**Serum amino acids and biogenic amines in rats after gastric bypass, diet-induced obesity, antibiotics and faecal transplant**

Male Wistar rats were kept lean on standard chow, made obese on a choice of chow and high-fat diet, or given Roux-en-Y gastric bypass (RYGB), a surgery that reroutes food past most of the stomach and upper small intestine. Some lean, obese and bypass rats also drank an antibiotic cocktail of ampicillin, vancomycin, neomycin and metronidazole to deplete gut bacteria. Obese rats were further gavaged with faeces from bypass donors or with material from lean donors, and another obese group was pair-fed to the intake of the lean-transplant rats to separate effects of eating less. Serum amino acids and biogenic amines were quantified with a targeted kit.

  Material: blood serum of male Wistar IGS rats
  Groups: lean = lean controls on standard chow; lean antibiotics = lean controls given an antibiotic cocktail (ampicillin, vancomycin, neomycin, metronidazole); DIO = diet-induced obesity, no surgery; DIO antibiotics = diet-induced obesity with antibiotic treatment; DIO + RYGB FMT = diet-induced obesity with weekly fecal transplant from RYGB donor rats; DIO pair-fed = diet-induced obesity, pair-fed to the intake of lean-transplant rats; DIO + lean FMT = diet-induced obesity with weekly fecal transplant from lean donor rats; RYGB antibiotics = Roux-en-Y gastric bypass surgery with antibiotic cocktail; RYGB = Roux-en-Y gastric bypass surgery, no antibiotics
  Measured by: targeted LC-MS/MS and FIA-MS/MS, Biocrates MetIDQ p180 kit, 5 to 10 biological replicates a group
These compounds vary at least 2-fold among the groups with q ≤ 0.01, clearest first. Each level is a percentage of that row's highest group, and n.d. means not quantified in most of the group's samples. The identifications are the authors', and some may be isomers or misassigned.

molecule	lean	lean antibiotics	DIO	DIO antibiotics	DIO + RYGB FMT	DIO pair-fed	DIO + lean FMT	RYGB antibiotics	RYGB
Acetylornithine	77	51	12	10	14	70	17	60	100
Citrulline	52	57	47	48	47	46	41	100	89
Kynurenine	68	92	100	96	89	62	86	24	37
Proline	47	49	68	58	70	100	49	80	78
2-Aminoadipic acid	54	46	63	68	62	100	48	93	79
Arginine	54	58	43	39	44	41	39	100	76
Ornithine	57	54	60	55	76	62	49	100	84

Acetylornithine is low in all the obese groups that ate freely, including both transplant groups, but high in lean, bypass and pair-fed rats, so it tracks food intake or diet more than the microbiota. Citrulline, arginine and ornithine, linked through the urea cycle and gut synthesis of arginine, are highest in the bypass rats, especially those on antibiotics. Kynurenine, a tryptophan breakdown product, is lowest in the two bypass groups.